Protein levels across mouse cerebral cortex, hippocampus and cerebellum [1-335 of 1007]

Cerebral cortex, hippocampus and cerebellum were dissected from adult mice and analysed by label-free data-independent proteomics. Each region includes both wild-type mice and mice lacking ALDH5A1, the gene for succinic semialdehyde dehydrogenase, a model of a human disorder of GABA breakdown. The comparison therefore reflects differences between brain regions rather than genotype.

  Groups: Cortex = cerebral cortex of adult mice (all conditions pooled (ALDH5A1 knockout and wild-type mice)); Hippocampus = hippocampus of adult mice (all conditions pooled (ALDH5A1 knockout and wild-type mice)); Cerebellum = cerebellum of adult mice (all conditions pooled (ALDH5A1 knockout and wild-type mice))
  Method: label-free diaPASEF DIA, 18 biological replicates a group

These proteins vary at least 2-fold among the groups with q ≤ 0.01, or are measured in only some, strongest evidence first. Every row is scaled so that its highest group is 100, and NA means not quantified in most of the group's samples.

| Symbol | Cortex | Hippocampus | Cerebellum |
| --- | --- | --- | --- |
| Ca8 | 2 | 3 | 100 |
| Pvalb | 4 | 4 | 100 |
| Homer3 | 5 | 17 | 100 |
| Crym | 31 | 100 | 4 |
| Grid2 | 7 | 6 | 100 |
| Mtss1 | 4 | 8 | 100 |
| Camk2a | 60 | 100 | 7 |
| Itpr1 | 7 | 7 | 100 |
| Camkv | 83 | 100 | 7 |
| Xkr7 | 14 | 7 | 100 |
| Gda | 100 | 76 | 8 |
| Hmgb2 | 9 | 13 | 100 |
| Grin2b | 88 | 100 | 9 |
| Kcnc3 | 7 | 20 | 100 |
| Stum | 71 | 100 | 9 |
| Cacng8 | 36 | 100 | 10 |
| Chn2 | 17 | 10 | 100 |
| Cpne6 | 38 | 100 | 11 |
| Plcb4 | 19 | 11 | 100 |
| Bcas1 | 7 | 20 | 100 |
| Limd2 | 66 | 100 | 9 |
| Calb1 | 14 | 12 | 100 |
| Ak5 | 65 | 100 | 12 |
| Rps6ka1 | 13 | 13 | 100 |
| Rasal1 | 100 | 93 | 12 |
| Trpc4 | 7 | 12 | 100 |
| Syngap1 | 93 | 100 | 14 |
| H2az1/H2az2 | 14 | 21 | 100 |
| Hpcal1 | 15 | 18 | 100 |
| Pld3 | 100 | 59 | 15 |
| Nfia | 16 | 30 | 100 |
| H2ac21 | 16 | 21 | 100 |
| Shisa6 | 16 | 100 | 60 |
| H1-1 | 16 | 19 | 100 |
| Gng7 | 85 | 100 | 16 |
| Icmt | 14 | 14 | 100 |
| Slc30a3 | 100 | 54 | 14 |
| Pde2a | 100 | 85 | 17 |
| Calb2 | 17 | 20 | 100 |
| H1-5 | 17 | 21 | 100 |
| Cpne4 | 61 | 100 | 15 |
| Inpp5a | 20 | 18 | 100 |
| Ppm1e | 68 | 100 | 18 |
| Mbp | 4 | 17 | 100 |
| Aldh1b1 | 98 | 100 | 18 |
| Ank1 | 18 | 19 | 100 |
| H1-4 | 19 | 23 | 100 |
| Sncg | 15 | 26 | 100 |
| Slc29a1 | 27 | 19 | 100 |
| Synpo | 100 | 78 | 9 |
| H1-3 | 19 | 23 | 100 |
| Actr3b | 100 | 99 | 19 |
| Cbln1 | 8 | NA | 100 |
| Tuba8 | 14 | 26 | 100 |
| Ddah2 | 20 | 22 | 100 |
| Ctbp2 | 20 | 35 | 100 |
| Epb41 | 22 | 20 | 100 |
| Hpcal4 | 100 | 88 | 21 |
| Phf24 | 100 | 58 | 21 |
| H2bc7/H2bc12 | 21 | 25 | 100 |
| Rab3b | 100 | 86 | 19 |
| H2ac4/H2ac6/H2ac7/… | 21 | 32 | 100 |
| Ksr1 | 47 | 100 | 21 |
| Grm1 | 22 | 27 | 100 |
| Wipf3 | 26 | 100 | 14 |
| Hspa1l | 4 | 100 | 81 |
| Tmpo | 22 | 26 | 100 |
| Plppr4 | 69 | 100 | 22 |
| H4c1 | 22 | 27 | 100 |
| Zbtb18 | 22 | 62 | 100 |
| Rps6ka5 | 22 | 32 | 100 |
| Cracdl | 45 | 100 | 9 |
| Camk2n1 | 100 | 38 | 23 |
| Stx1a | 100 | 63 | 23 |
| Pcdh1 | 55 | 100 | 23 |
| Nefh | 23 | 30 | 100 |
| Sparc | 23 | 29 | 100 |
| Rgs8 | 4 | 44 | 100 |
| Slc6a9 | 25 | 24 | 100 |
| Arhgef2 | 100 | 97 | 24 |
| Hopx | 22 | 48 | 100 |
| Cspg5 | 100 | 57 | 24 |
| Slc7a8 | 100 | 74 | 21 |
| Gria4 | 32 | 25 | 100 |
| H1f10 | 25 | 32 | 100 |
| Phc2 | 21 | 23 | 100 |
| Ccnt2 | 17 | 47 | 100 |
| Anks1b | 90 | 100 | 26 |
| Lingo1 | 100 | 98 | 26 |
| Hmgb3 | 29 | 26 | 100 |
| Agap2 | 91 | 100 | 26 |
| Homer1 | 100 | 86 | 26 |
| Grm3 | 100 | 61 | 26 |
| Grm5 | 84 | 100 | 26 |
| Ncan | 67 | 100 | 26 |
| Syt12 | 26 | 33 | 100 |
| Cdkn1b | 26 | 28 | 100 |
| Epha4 | 73 | 100 | 15 |
| Srr | 100 | 94 | 27 |
| Arpp21 | 100 | 47 | 27 |
| Plppr2 | 54 | 100 | 26 |
| Numa1 | 27 | 35 | 100 |
| Dmtn | 100 | 92 | 27 |
| Mpp3 | 27 | 35 | 100 |
| Atp2b4 | 100 | 33 | 27 |
| Hmgn5 | 27 | 46 | 100 |
| Gpc1 | 56 | 100 | 27 |
| Bmerb1 | 11 | 13 | 100 |
| Amer2 | 13 | 27 | 100 |
| Kif21b | 100 | 59 | 17 |
| Septin4 | 30 | 28 | 100 |
| Cacna2d2 | 33 | 28 | 100 |
| Mrtfb | 100 | 82 | 28 |
| Dek | 28 | 29 | 100 |
| Lmnb1 | 28 | 30 | 100 |
| Cxadr | 100 | 65 | 24 |
| Hmgb1 | 28 | 30 | 100 |
| Crip2 | 100 | 72 | 29 |
| Cx3cl1 | 100 | 93 | 21 |
| Hpca | 40 | 100 | 29 |
| Ybx1 | 21 | 30 | 100 |
| Top2b | 29 | 39 | 100 |
| Grin1 | 83 | 100 | 29 |
| Nrgn | 100 | 73 | 9 |
| Plcb3 | 30 | 35 | 100 |
| Kcnip3 | 37 | 30 | 100 |
| Kiaa1549 | 94 | 100 | 21 |
| Astn1 | 100 | 76 | 30 |
| Aqp4 | 30 | 39 | 100 |
| Camk1d | 68 | 100 | 30 |
| Pitpnm2 | 100 | 78 | 30 |
| Penk | 30 | 30 | 100 |
| Cd38 | 19 | 74 | 100 |
| Sipa1l3 | 26 | 100 | 41 |
| Arhgef28 | 7 | 15 | 100 |
| Prrt1 | 52 | 100 | 30 |
| Pds5b | 30 | 36 | 100 |
| Wfs1 | 74 | 100 | 28 |
| Psip1 | 31 | 40 | 100 |
| Dclk1 | 100 | 79 | 31 |
| Dnmt3a | 42 | 28 | 100 |
| Gria2 | 67 | 100 | 31 |
| Vat1l | 38 | 31 | 100 |
| Nrp1 | 27 | 100 | NA |
| Erg28 | 31 | 36 | 100 |
| Glyr1 | 31 | 38 | 100 |
| Cyria | 100 | 76 | 32 |
| Cntn2 | 34 | 32 | 100 |
| H1-2 | 29 | 19 | 100 |
| Ncdn | 70 | 100 | 32 |
| Fbxl16 | 100 | 93 | 32 |
| Gpm6b | 100 | 87 | 32 |
| Skt | 100 | 63 | 19 |
| Opcml | 100 | 83 | 32 |
| E9PZM8 | 82 | 100 | 32 |
| Sorbs2 | 100 | 70 | 32 |
| Gria1 | 33 | 100 | 34 |
| Hmga1 | 37 | 31 | 100 |
| Psd | 79 | 100 | 18 |
| Cd200 | 100 | 62 | 31 |
| Nos1 | 33 | 41 | 100 |
| Plxna4 | 97 | 100 | 33 |
| Cacnb1 | 77 | 100 | 33 |
| Ppp1r16b | 29 | 31 | 100 |
| Tprn | 13 | 24 | 100 |
| Ociad2 | 59 | 100 | 33 |
| Gpc4 | 80 | 100 | 25 |
| Blvrb | 34 | 32 | 100 |
| Ptprs | 76 | 100 | 34 |
| Pcp4 | 49 | 32 | 100 |
| Cyp46a1 | 100 | 67 | 34 |
| Macroh2a2 | 59 | 34 | 100 |
| Dgkb | 62 | 100 | 25 |
| Wasf1 | 87 | 100 | 35 |
| Cpne9 | 25 | 17 | 100 |
| Nfix | 35 | 45 | 100 |
| Slc6a7 | 85 | 100 | 29 |
| Maz | 19 | 31 | 100 |
| Cnksr2 | 87 | 100 | 35 |
| A0A0A0MQD5 | 100 | 84 | 35 |
| Prkce | 75 | 100 | 35 |
| Plcb1 | 100 | 73 | 35 |
| Prkar2b | 100 | 47 | 35 |
| Rapgef2 | 63 | 100 | 36 |
| Ipcef1 | 100 | 31 | 58 |
| Tmem126b | 13 | 100 | NA |
| Grm2 | 100 | 72 | 36 |
| Nfib | 20 | 34 | 100 |
| Ly6h | 100 | 60 | 18 |
| Actn1 | 100 | 94 | 36 |
| Pex5l | 76 | 100 | 36 |
| Kcnc1 | 32 | 35 | 100 |
| Stmn1 | 100 | 60 | 34 |
| Slc1a2 | 100 | 95 | 32 |
| Dlg3 | 93 | 100 | 37 |
| Cerk | 22 | 29 | 100 |
| Dner | 28 | 31 | 100 |
| Mindy1 | 35 | 36 | 100 |
| Ybx3 | 29 | 32 | 100 |
| Sptb | 37 | 53 | 100 |
| Necab2 | 40 | 100 | 34 |
| Rtn3 | 100 | 94 | 37 |
| Gmpr | 51 | 100 | 37 |
| Grm4 | 39 | 31 | 100 |
| Hapln1 | 55 | 100 | 35 |
| Slc4a4 | 37 | 45 | 100 |
| Dlg4 | 100 | 97 | 37 |
| Prnp | 86 | 100 | 37 |
| Faah | 68 | 100 | 28 |
| Creb1 | 38 | 36 | 100 |
| Smc1a | 38 | 44 | 100 |
| Slc20a2 | 36 | 41 | 100 |
| Macroh2a1 | 38 | 46 | 100 |
| Clmn | 35 | 49 | 100 |
| Septin5 | 100 | 71 | 38 |
| Cbx1 | 39 | 38 | 100 |
| Arhgap39 | 62 | 100 | 26 |
| Kctd12 | 38 | 64 | 100 |
| Smc3 | 38 | 44 | 100 |
| Actn2 | 86 | 100 | 39 |
| Coro1a | 100 | 85 | 39 |
| Xkr4 | 98 | 100 | 30 |
| Rabl3 | 16 | 54 | 100 |
| Eps8 | 39 | 46 | 100 |
| Wdr54 | 100 | 93 | 39 |
| Aldoc | 38 | 39 | 100 |
| Znf512 | 45 | 39 | 100 |
| Septin9 | 100 | 88 | 39 |
| H1-0 | 33 | 39 | 100 |
| Rps6ka3 | 40 | 39 | 100 |
| Smarca5 | 39 | 42 | 100 |
| Mindy2 | 45 | 39 | 100 |
| Lbr | 30 | 33 | 100 |
| Add2 | 98 | 100 | 39 |
| Arhgap32 | 100 | 63 | 40 |
| Clic1 | 39 | 45 | 100 |
| Znf385a | 32 | 31 | 100 |
| Ppp1r1b | 34 | 32 | 100 |
| Vim | 37 | 50 | 100 |
| Cygb | 40 | 61 | 100 |
| Raly | 44 | 40 | 100 |
| Cpe | 69 | 100 | 40 |
| Lingo3 | 17 | 47 | 100 |
| Ensa | 100 | 86 | 35 |
| H2bc21 | 34 | 30 | 100 |
| Pgm2l1 | 100 | 81 | 40 |
| Selenoh | 11 | 21 | 100 |
| Sh3bgrl3 | 71 | 100 | 37 |
| Elfn2 | 77 | 100 | 34 |
| Phactr1 | 100 | 67 | 16 |
| Hecw1 | 100 | 59 | 41 |
| Matn4 | 57 | 100 | 25 |
| Syne1 | 45 | 41 | 100 |
| Cacna1e | 100 | 93 | 41 |
| Khdrbs3 | 100 | 87 | 21 |
| Plin3 | 32 | 42 | 100 |
| Ppp3r1 | 80 | 100 | 41 |
| Cdh13 | 100 | 51 | 38 |
| Atl1 | 100 | 82 | 41 |
| Gucy1a2 | 100 | 80 | 40 |
| Chd4 | 41 | 54 | 100 |
| Sgtb | 100 | 67 | 41 |
| Mecp2 | 38 | 50 | 100 |
| Prrc2c | 34 | 50 | 100 |
| Hapln4 | 33 | 42 | 100 |
| Shisa9 | 100 | 57 | 30 |
| Glipr2 | 31 | 29 | 100 |
| Lrrc7 | 94 | 100 | 20 |
| Adap1 | 100 | 75 | 42 |
| Nlgn1 | 100 | 88 | 42 |
| Gm20441 | 42 | 43 | 100 |
| Carmil2 | 12 | 41 | 100 |
| Ctcf | 30 | 46 | 100 |
| Smpd3 | 87 | 100 | 42 |
| Arpc3 | 94 | 100 | 42 |
| Brinp1 | 100 | 77 | 23 |
| Dip2b | 53 | 42 | 100 |
| Ppp3cb | 91 | 100 | 42 |
| Olfm1 | 93 | 100 | 43 |
| Fubp1 | 43 | 47 | 100 |
| Arpc5 | 77 | 100 | 41 |
| Dbn1 | 95 | 100 | 43 |
| Cacng3 | 100 | 42 | 15 |
| Lmo7 | 90 | 100 | 39 |
| Anp32a | 47 | 43 | 100 |
| Bcar1 | 43 | 51 | 100 |
| Gpr37l1 | 39 | 47 | 100 |
| Tanc2 | 100 | 88 | 42 |
| Cadps2 | 42 | 47 | 100 |
| Prkca | 75 | 100 | 43 |
| Ubtf | 43 | 43 | 100 |
| Ngef | 100 | 43 | 19 |
| Adcy9 | 73 | 100 | 42 |
| Cacna1g | 14 | NA | 100 |
| Tnks1bp1 | 72 | 100 | 41 |
| Nt5dc3 | 57 | 100 | 43 |
| Psd2 | 39 | 38 | 100 |
| Ppp3ca | 80 | 100 | 43 |
| Hdgf | 47 | 44 | 100 |
| Snx7 | 100 | 82 | 33 |
| Rbfox3 | 47 | 38 | 100 |
| Cadm2 | 100 | 90 | 44 |
| Gpd1 | 34 | 65 | 100 |
| Gng4 | 100 | 65 | 29 |
| Hhatl | 20 | NA | 100 |
| Ptprd | 100 | 86 | 44 |
| Aldh1l1 | 54 | 44 | 100 |
| Ccdc92 | 46 | 44 | 100 |
| Matk | 92 | 100 | 26 |
| Cacna2d3 | 90 | 100 | 44 |
| Irf2bpl | 44 | 36 | 100 |
| Pcif1 | 37 | 38 | 100 |
| Tpmt | 40 | 42 | 100 |
| Plxna1 | 100 | 97 | 42 |
| Dlgap3 | 100 | 87 | 42 |
| Clic4 | 43 | 50 | 100 |
| S100b | 22 | 31 | 100 |
| Mink1 | 82 | 100 | 44 |
| Gm49601 | 100 | 71 | 24 |
| Dgkg | 39 | 100 | 53 |
| Gpcpd1 | 100 | 89 | 42 |
| Syt1 | 94 | 100 | 45 |
| Ncald | 100 | 80 | 42 |
| Tjp2 | 45 | 46 | 100 |
| Gnaz | 100 | 78 | 43 |
| Kctd16 | 100 | 58 | 14 |
| Ilvbl | 41 | 52 | 100 |
| Cyfip2 | 100 | 99 | 45 |
| Cacna2d1 | 100 | 73 | 45 |
| Arpp19 | 100 | 62 | 45 |
| Fscn1 | 100 | 91 | 45 |
| Pfkl | 57 | 100 | 45 |
| Aldh1a1 | 39 | 45 | 100 |
| Strn4 | 95 | 100 | 45 |
| Plekhd1 | 9 | NA | 100 |

Purkinje cell proteins such as carbonic anhydrase-related protein Ca8, parvalbumin, Homer3, the delta-2 glutamate receptor Grid2, ITPR1 and calbindin peak in the cerebellum, as expected. Forebrain proteins such as CaMKIIα, Camkv and the NMDA receptor subunit Grin2b are low there, and copine-6 and mu-crystallin are highest in the hippocampus. Histones and Hmgb2 are higher in the cerebellum, in line with its dense population of small granule neurons.